# Protein profiles of sequential centrifugation pellets from human Jurkat T-cell conditioned medium (1 to 217 of 653)

Jurkat is a human T-cell acute lymphoblastic leukemia line. Its conditioned medium was cleared of cells and debris at 2,000 g and then spun at 10,000, 30,000 and 100,000 g in turn. Larger and denser particles sediment at lower speeds and small vesicles such as exosomes at the highest. Comparing the three pellets shows which proteins travel together in the same kinds of extracellular particles.

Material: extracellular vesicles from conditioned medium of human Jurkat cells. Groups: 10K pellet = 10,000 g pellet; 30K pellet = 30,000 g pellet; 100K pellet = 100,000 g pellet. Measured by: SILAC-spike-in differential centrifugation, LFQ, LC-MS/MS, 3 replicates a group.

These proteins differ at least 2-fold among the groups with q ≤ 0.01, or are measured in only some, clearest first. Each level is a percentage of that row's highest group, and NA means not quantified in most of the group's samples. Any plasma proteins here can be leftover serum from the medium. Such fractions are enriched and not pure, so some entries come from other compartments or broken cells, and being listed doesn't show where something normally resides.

H2BC21/H2BC3/H2BC17/… Histone H2B type 2-E: 10K pellet = <1, 30K pellet = NA, 100K pellet = 100
MACROH2A1 Core histone macro-H2A.1: 10K pellet = 10, 30K pellet = 2, 100K pellet = 100
ACADM Medium-chain specific acyl-CoA dehydrogenase, mitochondrial: 10K pellet = 100, 30K pellet = 21, 100K pellet = 2
H1-2 Histone H1.2: 10K pellet = <1, 30K pellet = 2, 100K pellet = 100
H2BC4/H2BC12L/H2BC12 Histone H2B type 1-C/E/F/G/I: 10K pellet = 13, 30K pellet = 5, 100K pellet = 100
CIT Citron Rho-interacting kinase: 10K pellet = 100, 30K pellet = 41, 100K pellet = 6
RACGAP1 Rac GTPase-activating protein 1: 10K pellet = 100, 30K pellet = 40, 100K pellet = 5
PYCR2 Pyrroline-5-carboxylate reductase 2: 10K pellet = 100, 30K pellet = 15, 100K pellet = 2
KIF14 Kinesin-like protein KIF14: 10K pellet = 100, 30K pellet = 45, 100K pellet = 6
KIF23 Kinesin-like protein KIF23: 10K pellet = 100, 30K pellet = 49, 100K pellet = 6
ME2 NAD-dependent malic enzyme, mitochondrial: 10K pellet = 100, 30K pellet = 23, 100K pellet = 7
LRPPRC Leucine-rich PPR motif-containing protein, mitochondrial: 10K pellet = 100, 30K pellet = 32, 100K pellet = 5
SDHA Succinate dehydrogenase [ubiquinone] flavoprotein subunit, mitochondrial: 10K pellet = 100, 30K pellet = 15, 100K pellet = 1
CAMSAP3 Calmodulin-regulated spectrin-associated protein 3: 10K pellet = 100, 30K pellet = 53, 100K pellet = 5
CENPE Centromere-associated protein E: 10K pellet = 100, 30K pellet = 37, 100K pellet = 6
H4C1 Histone H4: 10K pellet = 11, 30K pellet = 5, 100K pellet = 100
OXCT1 Succinyl-CoA:3-ketoacid coenzyme A transferase 1, mitochondrial: 10K pellet = 100, 30K pellet = 22, 100K pellet = 6
IDH2 Isocitrate dehydrogenase [NADP], mitochondrial: 10K pellet = 100, 30K pellet = 28, 100K pellet = 9
GLUD1/GLUD2 Glutamate dehydrogenase 1, mitochondrial: 10K pellet = 100, 30K pellet = 28, 100K pellet = 3
CLPP ATP-dependent Clp protease proteolytic subunit, mitochondrial: 10K pellet = 100, 30K pellet = 9, 100K pellet = 4
H1-10 Histone H1.10: 10K pellet = 9, 30K pellet = 5, 100K pellet = 100
PRC1 Protein regulator of cytokinesis 1: 10K pellet = 100, 30K pellet = 47, 100K pellet = 8
ATP5F1C ATP synthase F(1) complex subunit gamma, mitochondrial: 10K pellet = 100, 30K pellet = 29, 100K pellet = 9
SLC25A6 ADP/ATP translocase 3: 10K pellet = 100, 30K pellet = 33, 100K pellet = 10
HSPD1 60 kDa heat shock protein, mitochondrial: 10K pellet = 100, 30K pellet = 42, 100K pellet = 7
STOM Stomatin: 10K pellet = 13, 30K pellet = 32, 100K pellet = 100
ATP5F1B ATP synthase F(1) complex subunit beta, mitochondrial: 10K pellet = 100, 30K pellet = 33, 100K pellet = 9
SHCBP1 SHC SH2 domain-binding protein 1: 10K pellet = 100, 30K pellet = 43, 100K pellet = 10
IGSF8 Immunoglobulin superfamily member 8: 10K pellet = 13, 30K pellet = 23, 100K pellet = 100
MICAL3 [F-actin]-monooxygenase MICAL3: 10K pellet = 100, 30K pellet = 35, 100K pellet = 7
PRDX3 Thioredoxin-dependent peroxide reductase, mitochondrial: 10K pellet = 100, 30K pellet = 27, 100K pellet = 10
ITGA4 Integrin alpha-4: 10K pellet = 15, 30K pellet = 34, 100K pellet = 100
ITGB1 Integrin beta-1: 10K pellet = 13, 30K pellet = 35, 100K pellet = 100
HADHB Trifunctional enzyme subunit beta, mitochondrial: 10K pellet = 100, 30K pellet = 12, 100K pellet = 3
CPD Carboxypeptidase D: 10K pellet = 5, 30K pellet = 2, 100K pellet = 100
PNPT1 Polyribonucleotide nucleotidyltransferase 1, mitochondrial: 10K pellet = 100, 30K pellet = NA, 100K pellet = 4
H1-5 Histone H1.5: 10K pellet = 3, 30K pellet = 5, 100K pellet = 100
ATP5PD ATP synthase peripheral stalk subunit d, mitochondrial: 10K pellet = 100, 30K pellet = 26, 100K pellet = 8
IDH3B Isocitrate dehydrogenase [NAD] subunit beta, mitochondrial: 10K pellet = 100, 30K pellet = 33, 100K pellet = 9
ATP5F1A ATP synthase F(1) complex subunit alpha, mitochondrial: 10K pellet = 100, 30K pellet = 40, 100K pellet = 11
TOMM22 Mitochondrial import receptor subunit TOM22 homolog: 10K pellet = 100, 30K pellet = 14, 100K pellet = 5
H2AX/H2AC1 Histone H2AX: 10K pellet = 18, 30K pellet = 9, 100K pellet = 100
KIF4A Chromosome-associated kinesin KIF4A: 10K pellet = 100, 30K pellet = 48, 100K pellet = 10
VDAC3 Non-selective voltage-gated ion channel VDAC3: 10K pellet = 100, 30K pellet = 27, 100K pellet = 7
FECH Ferrochelatase, mitochondrial: 10K pellet = 100, 30K pellet = 9, 100K pellet = 7
TTYH3 Protein tweety homolog 3: 10K pellet = 12, 30K pellet = 21, 100K pellet = 100
ABHD10 Palmitoyl-protein thioesterase ABHD10, mitochondrial: 10K pellet = 100, 30K pellet = 13, 100K pellet = 9
GATD3 Glutamine amidotransferase-like class 1 domain-containing protein 3, mitochondrial: 10K pellet = 100, 30K pellet = 10, 100K pellet = 4
NDUFS4 NADH dehydrogenase [ubiquinone] iron-sulfur protein 4, mitochondrial: 10K pellet = 9, 30K pellet = 4, 100K pellet = 100
COX4I1 Cytochrome c oxidase subunit 4 isoform 1, mitochondrial: 10K pellet = 100, 30K pellet = 23, 100K pellet = 8
IARS2 Isoleucine--tRNA ligase, mitochondrial: 10K pellet = 100, 30K pellet = 10, 100K pellet = 12
CD53 Leukocyte surface antigen CD53: 10K pellet = 17, 30K pellet = 36, 100K pellet = 100
DIP2B Disco-interacting protein 2 homolog B: 10K pellet = 18, 30K pellet = 28, 100K pellet = 100
H3C15 Histone H3.2: 10K pellet = 14, 30K pellet = 5, 100K pellet = 100
ZMYND8 MYND-type zinc finger-containing chromatin reader ZMYND8: 10K pellet = NA, 30K pellet = 10, 100K pellet = 100
ABI3 ABI gene family member 3: 10K pellet = 18, 30K pellet = 41, 100K pellet = 100
OAT Ornithine aminotransferase, mitochondrial: 10K pellet = 100, 30K pellet = 18, 100K pellet = 7
ATP5PO ATP synthase peripheral stalk subunit OSCP, mitochondrial: 10K pellet = 100, 30K pellet = 25, 100K pellet = 4
MAP4K4 Mitogen-activated protein kinase kinase kinase kinase 4: 10K pellet = 20, 30K pellet = 36, 100K pellet = 100
CS Citrate synthase, mitochondrial: 10K pellet = 100, 30K pellet = 28, 100K pellet = 15
CPNE3 Copine-3: 10K pellet = 15, 30K pellet = 45, 100K pellet = 100
ZDHHC5 Palmitoyltransferase ZDHHC5: 10K pellet = 19, 30K pellet = 57, 100K pellet = 100
TNFRSF1A Tumor necrosis factor receptor superfamily member 1A: 10K pellet = 13, 30K pellet = 20, 100K pellet = 100
WASF3 Actin-binding protein WASF3: 10K pellet = 9, 30K pellet = 42, 100K pellet = 100
SHMT2 Serine hydroxymethyltransferase, mitochondrial: 10K pellet = 100, 30K pellet = 35, 100K pellet = 18
SOD2 Superoxide dismutase [Mn], mitochondrial: 10K pellet = 100, 30K pellet = NA, 100K pellet = 5
IMMT MICOS complex subunit MIC60: 10K pellet = 100, 30K pellet = 18, 100K pellet = 5
PPP1R12C Protein phosphatase 1 regulatory subunit 12C: 10K pellet = 100, 30K pellet = 52, 100K pellet = 18
SLA2 Src-like-adapter 2: 10K pellet = 13, 30K pellet = 13, 100K pellet = 100
H2AC21 Histone H2A type 2-B: 10K pellet = 7, 30K pellet = NA, 100K pellet = 100
GAS7 Growth arrest-specific protein 7: 10K pellet = 17, 30K pellet = 36, 100K pellet = 100
SIT1 Signaling threshold-regulating transmembrane adapter 1: 10K pellet = 19, 30K pellet = 39, 100K pellet = 100
TMC8 Transmembrane channel-like protein 8: 10K pellet = 14, 30K pellet = 32, 100K pellet = 100
TRAP1 Heat shock protein 75 kDa, mitochondrial: 10K pellet = 100, 30K pellet = 25, 100K pellet = 10
INCENP Inner centromere protein: 10K pellet = 100, 30K pellet = 53, 100K pellet = 17
ALDH18A1 Delta-1-pyrroline-5-carboxylate synthase: 10K pellet = 100, 30K pellet = 12, 100K pellet = 8
STOML2 Stomatin-like protein 2, mitochondrial: 10K pellet = 100, 30K pellet = 35, 100K pellet = 11
NCKAP1L Nck-associated protein 1-like: 10K pellet = 17, 30K pellet = 41, 100K pellet = 100
CRK Adapter molecule crk: 10K pellet = 14, 30K pellet = 27, 100K pellet = 100
NDUFA8 NADH dehydrogenase [ubiquinone] 1 alpha subcomplex subunit 8: 10K pellet = 100, 30K pellet = 21, 100K pellet = 12
TOP1 DNA topoisomerase 1: 10K pellet = 22, 30K pellet = 9, 100K pellet = 100
M6PR Cation-dependent mannose-6-phosphate receptor: 10K pellet = 20, 30K pellet = 16, 100K pellet = 100
H2AZ2/H2AZ1 Histone H2A.V: 10K pellet = 7, 30K pellet = NA, 100K pellet = 100
ACO2 Aconitate hydratase, mitochondrial: 10K pellet = 100, 30K pellet = 21, 100K pellet = 12
PMPCB Mitochondrial-processing peptidase subunit beta: 10K pellet = 100, 30K pellet = 14, 100K pellet = 12
PDCD6 Programmed cell death protein 6: 10K pellet = 19, 30K pellet = 42, 100K pellet = 100
CENPF Centromere protein F: 10K pellet = 100, 30K pellet = 50, 100K pellet = 8
PIK3R2 Phosphatidylinositol 3-kinase regulatory subunit beta: 10K pellet = 14, 30K pellet = 12, 100K pellet = 100
SYMPK Symplekin: 10K pellet = 100, 30K pellet = 13, 100K pellet = 20
ANXA11 Annexin A11: 10K pellet = 23, 30K pellet = 29, 100K pellet = 100
MDH2 Malate dehydrogenase, mitochondrial: 10K pellet = 100, 30K pellet = 34, 100K pellet = 15
WASF2 Actin-binding protein WASF2: 10K pellet = 15, 30K pellet = 44, 100K pellet = 100
PTPRF Receptor-type tyrosine-protein phosphatase F: 10K pellet = 18, 30K pellet = 51, 100K pellet = 100
SRGAP2 SLIT-ROBO Rho GTPase-activating protein 2: 10K pellet = 19, 30K pellet = 38, 100K pellet = 100
RGCC Regulator of cell cycle RGCC: 10K pellet = 16, 30K pellet = 39, 100K pellet = 100
HADHA Trifunctional enzyme subunit alpha, mitochondrial: 10K pellet = 100, 30K pellet = 26, 100K pellet = 11
AARS2 Alanine--tRNA ligase, mitochondrial: 10K pellet = 100, 30K pellet = NA, 100K pellet = 6
HMGA1 High mobility group protein HMG-I/HMG-Y: 10K pellet = 6, 30K pellet = NA, 100K pellet = 100
IQGAP3 Ras GTPase-activating-like protein IQGAP3: 10K pellet = 100, 30K pellet = 21, 100K pellet = 9
TNFAIP3 Tumor necrosis factor alpha-induced protein 3: 10K pellet = 14, 30K pellet = 19, 100K pellet = 100
MT-CO2 Cytochrome c oxidase subunit 2: 10K pellet = 100, 30K pellet = 22, 100K pellet = 12
DCAF13 DDB1- and CUL4-associated factor 13: 10K pellet = 13, 30K pellet = 89, 100K pellet = 100
TAOK3 Serine/threonine-protein kinase TAO3: 10K pellet = 21, 30K pellet = 43, 100K pellet = 100
ANXA6 Annexin A6: 10K pellet = 25, 30K pellet = 42, 100K pellet = 100
BRK1 Protein BRICK1: 10K pellet = 16, 30K pellet = 52, 100K pellet = 100
EHD1 EH domain-containing protein 1: 10K pellet = 24, 30K pellet = 45, 100K pellet = 100
CYFIP2 Cytoplasmic FMR1-interacting protein 2: 10K pellet = 20, 30K pellet = 44, 100K pellet = 100
GOT2 Aspartate aminotransferase, mitochondrial: 10K pellet = 100, 30K pellet = 27, 100K pellet = 10
HSPA9 Stress-70 protein, mitochondrial: 10K pellet = 100, 30K pellet = 33, 100K pellet = 21
TUFM Elongation factor Tu, mitochondrial: 10K pellet = 100, 30K pellet = 36, 100K pellet = 17
ARF5 ADP-ribosylation factor 5: 10K pellet = 100, 30K pellet = 99, 100K pellet = 12
IGF2R Cation-independent mannose-6-phosphate receptor: 10K pellet = 27, 30K pellet = 20, 100K pellet = 100
CD82 CD82 antigen: 10K pellet = 24, 30K pellet = 33, 100K pellet = 100
MINK1 Misshapen-like kinase 1: 10K pellet = 19, 30K pellet = 38, 100K pellet = 100
BCR Breakpoint cluster region protein: 10K pellet = 22, 30K pellet = 45, 100K pellet = 100
ARPC4 Actin-related protein 2/3 complex subunit 4: 10K pellet = 23, 30K pellet = 54, 100K pellet = 100
FAM234A Protein FAM234A: 10K pellet = 22, 30K pellet = 62, 100K pellet = 100
SORT1 Sortilin: 10K pellet = 22, 30K pellet = 15, 100K pellet = 100
UBASH3A Ubiquitin-associated and SH3 domain-containing protein A: 10K pellet = 21, 30K pellet = 19, 100K pellet = 100
COX5B Cytochrome c oxidase subunit 5B, mitochondrial: 10K pellet = 100, 30K pellet = 26, 100K pellet = 7
OGDH 2-oxoglutarate dehydrogenase complex component E1: 10K pellet = 100, 30K pellet = 9, 100K pellet = NA
GPSM3 G-protein-signaling modulator 3: 10K pellet = 11, 30K pellet = 38, 100K pellet = 100
CASKIN2 Caskin-2: 10K pellet = 19, 30K pellet = 36, 100K pellet = 100
TOMM70 Mitochondrial import receptor subunit TOM70: 10K pellet = 100, 30K pellet = 33, 100K pellet = 9
HSD17B10 3-hydroxyacyl-CoA dehydrogenase type-2: 10K pellet = 100, 30K pellet = 37, 100K pellet = 15
SDCBP Syntenin-1: 10K pellet = 25, 30K pellet = 21, 100K pellet = 100
TAOK1 Serine/threonine-protein kinase TAO1: 10K pellet = 21, 30K pellet = 42, 100K pellet = 100
TMC6 Transmembrane channel-like protein 6: 10K pellet = 20, 30K pellet = 48, 100K pellet = 100
MITD1 MIT domain-containing protein 1: 10K pellet = 29, 30K pellet = 23, 100K pellet = 100
UQCRC2 Cytochrome b-c1 complex subunit 2, mitochondrial: 10K pellet = 100, 30K pellet = 30, 100K pellet = 18
PHAX Phosphorylated adapter RNA export protein: 10K pellet = 100, 30K pellet = 14, 100K pellet = NA
AIDA Axin interactor, dorsalization-associated protein: 10K pellet = 20, 30K pellet = 51, 100K pellet = 100
ENTR1 Endosome-associated-trafficking regulator 1: 10K pellet = 100, 30K pellet = 62, 100K pellet = 7
FAM171A2 Protein FAM171A2: 10K pellet = 20, 30K pellet = 30, 100K pellet = 100
SLC38A2 Sodium-coupled neutral amino acid symporter 2: 10K pellet = 13, 30K pellet = 32, 100K pellet = 100
ATP5F1D ATP synthase F(1) complex subunit delta, mitochondrial: 10K pellet = 100, 30K pellet = 31, 100K pellet = 11
CDCA8 Borealin: 10K pellet = 100, 30K pellet = 60, 100K pellet = 19
IGF2BP3 Insulin-like growth factor 2 mRNA-binding protein 3: 10K pellet = 100, 30K pellet = 54, 100K pellet = 9
TSPAN7 Tetraspanin-7: 10K pellet = 21, 30K pellet = 17, 100K pellet = 100
SAMM50 Sorting and assembly machinery component 50 homolog: 10K pellet = 100, 30K pellet = 58, 100K pellet = 17
MPRIP Myosin phosphatase Rho-interacting protein: 10K pellet = 100, 30K pellet = 96, 100K pellet = 15
MRPL12 Large ribosomal subunit protein bL12m: 10K pellet = 100, 30K pellet = 34, 100K pellet = 10
PTPRS Receptor-type tyrosine-protein phosphatase S: 10K pellet = 24, 30K pellet = 47, 100K pellet = 100
TNIK TRAF2 and NCK-interacting protein kinase: 10K pellet = 14, 30K pellet = 21, 100K pellet = 100
TFAM Transcription factor A, mitochondrial: 10K pellet = 100, 30K pellet = 25, 100K pellet = 21
KIF2A Kinesin-like protein KIF2A: 10K pellet = 100, 30K pellet = 57, 100K pellet = 23
GOLGA7 Golgin subfamily A member 7: 10K pellet = 26, 30K pellet = 58, 100K pellet = 100
GTF2I General transcription factor II-I: 10K pellet = 100, 30K pellet = 46, 100K pellet = 15
CTSG Cathepsin G: 10K pellet = 23, 30K pellet = 17, 100K pellet = 100
DARS2 Aspartate--tRNA ligase, mitochondrial: 10K pellet = 100, 30K pellet = 29, 100K pellet = 10
TSPAN5 Tetraspanin-5: 10K pellet = 21, 30K pellet = 35, 100K pellet = 100
CLTC Clathrin heavy chain 1: 10K pellet = 34, 30K pellet = 27, 100K pellet = 100
CYFIP1 Cytoplasmic FMR1-interacting protein 1: 10K pellet = 19, 30K pellet = 58, 100K pellet = 100
GRB2 Growth factor receptor-bound protein 2: 10K pellet = 26, 30K pellet = 46, 100K pellet = 100
SLC25A3 Solute carrier family 25 member 3: 10K pellet = 100, 30K pellet = 27, 100K pellet = 13
CRKL Crk-like protein: 10K pellet = 26, 30K pellet = 36, 100K pellet = 100
PHB1 Prohibitin 1: 10K pellet = 100, 30K pellet = 33, 100K pellet = 17
HIBCH 3-hydroxyisobutyryl-CoA hydrolase, mitochondrial: 10K pellet = 100, 30K pellet = 52, 100K pellet = 16
MRPS7 Small ribosomal subunit protein uS7m: 10K pellet = 100, 30K pellet = 29, 100K pellet = 11
AURKB Aurora kinase B: 10K pellet = 100, 30K pellet = 50, 100K pellet = 21
SLC25A1 Tricarboxylate transport protein, mitochondrial: 10K pellet = 100, 30K pellet = NA, 100K pellet = 13
CD247 T-cell surface glycoprotein CD3 zeta chain: 10K pellet = 19, 30K pellet = 49, 100K pellet = 100
BCAP31 B-cell receptor-associated protein 31: 10K pellet = 100, 30K pellet = 91, 100K pellet = 10
MT-CO1 Cytochrome c oxidase subunit 1: 10K pellet = 100, 30K pellet = 38, 100K pellet = 15
PLEKHA7 Pleckstrin homology domain-containing family A member 7: 10K pellet = 27, 30K pellet = 51, 100K pellet = 100
GTF3C2 General transcription factor 3C polypeptide 2: 10K pellet = 100, 30K pellet = 57, 100K pellet = 16
TRIM41 E3 ubiquitin-protein ligase TRIM41: 10K pellet = 100, 30K pellet = 30, 100K pellet = 12
GLS Glutaminase kidney isoform, mitochondrial: 10K pellet = 100, 30K pellet = 9, 100K pellet = NA
ADAM10 Disintegrin and metalloproteinase domain-containing protein 10: 10K pellet = 28, 30K pellet = 44, 100K pellet = 100
PLEKHB2 Pleckstrin homology domain-containing family B member 2: 10K pellet = 36, 30K pellet = 20, 100K pellet = 100
VDAC2 Non-selective voltage-gated ion channel VDAC2: 10K pellet = 100, 30K pellet = 46, 100K pellet = 22
ANXA4 Annexin A4: 10K pellet = 25, 30K pellet = 51, 100K pellet = 100
MTHFD1L Monofunctional C1-tetrahydrofolate synthase, mitochondrial: 10K pellet = 100, 30K pellet = 28, 100K pellet = 13
NEO1 Neogenin: 10K pellet = 20, 30K pellet = 32, 100K pellet = 100
PEF1 Peflin: 10K pellet = 27, 30K pellet = 35, 100K pellet = 100
MTHFD2 Bifunctional methylenetetrahydrofolate dehydrogenase/cyclohydrolase, mitochondrial: 10K pellet = 100, 30K pellet = 28, 100K pellet = 18
U2AF1 Splicing factor U2AF 35 kDa subunit: 10K pellet = 100, 30K pellet = 68, 100K pellet = 19
PLK1 Serine/threonine-protein kinase PLK1: 10K pellet = 100, 30K pellet = 32, 100K pellet = 20
COX5A Cytochrome c oxidase subunit 5A, mitochondrial: 10K pellet = 100, 30K pellet = 41, 100K pellet = 21
PLCG1 1-phosphatidylinositol 4,5-bisphosphate phosphodiesterase gamma-1: 10K pellet = 27, 30K pellet = 47, 100K pellet = 100
SLC38A1 Sodium-coupled neutral amino acid symporter 1: 10K pellet = 16, 30K pellet = 65, 100K pellet = 100
MVB12B Multivesicular body subunit 12B: 10K pellet = 29, 30K pellet = 37, 100K pellet = 100
UQCRC1 Cytochrome b-c1 complex subunit 1, mitochondrial: 10K pellet = 100, 30K pellet = 41, 100K pellet = 26
LIN7C Protein lin-7 homolog C: 10K pellet = 30, 30K pellet = 80, 100K pellet = 100
DDX42 ATP-dependent RNA helicase DDX42: 10K pellet = 53, 30K pellet = 100, 100K pellet = 14
STX16 Syntaxin-16: 10K pellet = 23, 30K pellet = 22, 100K pellet = 100
ABTB3 Ankyrin repeat- and BTB/POZ domain-containing protein 3: 10K pellet = 19, 30K pellet = 42, 100K pellet = 100
EHD4 EH domain-containing protein 4: 10K pellet = 29, 30K pellet = 51, 100K pellet = 100
TRAF7 E3 ubiquitin-protein ligase TRAF7: 10K pellet = 22, 30K pellet = 29, 100K pellet = 100
C16orf54 Transmembrane protein C16orf54: 10K pellet = 20, 30K pellet = 34, 100K pellet = 100
SLC44A2 Choline transporter-like protein 2: 10K pellet = 20, 30K pellet = 42, 100K pellet = 100
CSRP1 Cysteine and glycine-rich protein 1: 10K pellet = 79, 30K pellet = 100, 100K pellet = 13
ARHGAP11A Rho GTPase-activating protein 11A: 10K pellet = 100, 30K pellet = 68, 100K pellet = 17
SLC39A10 Zinc transporter ZIP10: 10K pellet = 24, 30K pellet = 57, 100K pellet = 100
SLC44A1 Choline transporter-like protein 1: 10K pellet = 24, 30K pellet = 47, 100K pellet = 100
TNIP1 TNFAIP3-interacting protein 1: 10K pellet = 18, 30K pellet = 26, 100K pellet = 100
TTYH2 Protein tweety homolog 2: 10K pellet = 20, 30K pellet = 31, 100K pellet = 100
ATP5MK ATP synthase F(0) complex subunit k, mitochondrial: 10K pellet = 100, 30K pellet = 29, 100K pellet = 16
DSG2 Desmoglein-2: 10K pellet = 33, 30K pellet = 70, 100K pellet = 100
PLXNA1 Plexin-A1: 10K pellet = 34, 30K pellet = 60, 100K pellet = 100
PRKCA Protein kinase C alpha type: 10K pellet = 29, 30K pellet = 53, 100K pellet = 100
ANXA2 Annexin A2: 10K pellet = 28, 30K pellet = 53, 100K pellet = 100
GFM1 Elongation factor G, mitochondrial: 10K pellet = 100, 30K pellet = 31, 100K pellet = 20
ACAD9 Complex I assembly factor ACAD9, mitochondrial: 10K pellet = 100, 30K pellet = 18, 100K pellet = NA
CBLB E3 ubiquitin-protein ligase CBL-B: 10K pellet = 24, 30K pellet = 18, 100K pellet = 100
SHOC2 Leucine-rich repeat protein SHOC-2: 10K pellet = 21, 30K pellet = 54, 100K pellet = 100
NDUFS3 NADH dehydrogenase [ubiquinone] iron-sulfur protein 3, mitochondrial: 10K pellet = 100, 30K pellet = 32, 100K pellet = 19
CBL E3 ubiquitin-protein ligase CBL: 10K pellet = 29, 30K pellet = 28, 100K pellet = 100
MIX23 Protein MIX23: 10K pellet = 100, 30K pellet = 59, 100K pellet = 18
IMPDH2 Inosine-5'-monophosphate dehydrogenase 2: 10K pellet = 100, 30K pellet = 75, 100K pellet = 29
TBC1D10B TBC1 domain family member 10B: 10K pellet = 27, 30K pellet = 54, 100K pellet = 100
TJP2 Tight junction protein 2: 10K pellet = 100, 30K pellet = 69, 100K pellet = 15
TM9SF2 Transmembrane 9 superfamily member 2: 10K pellet = 46, 30K pellet = 27, 100K pellet = 100
NCKAP1 Nck-associated protein 1: 10K pellet = 26, 30K pellet = 56, 100K pellet = 100
TSPAN33 Tetraspanin-33: 10K pellet = 22, 30K pellet = 45, 100K pellet = 100
PLXNB1 Plexin-B1: 10K pellet = 18, 30K pellet = NA, 100K pellet = 100
GYPC Glycophorin-C: 10K pellet = 24, 30K pellet = 52, 100K pellet = 100

The 10,000 g pellet is where mitochondrial enzymes such as SDHA, ATP5F1B and HSPD1 peak. The same pellet holds cytokinesis proteins such as KIF23, RACGAP1, citron kinase and PRC1, consistent with midbody remnants and other large particles. Histones, stomatin and the tetraspanin partner IGSF8 peak in the 100,000 g pellet, but differential centrifugation only partly separates vesicle types, so each pellet is a mixture.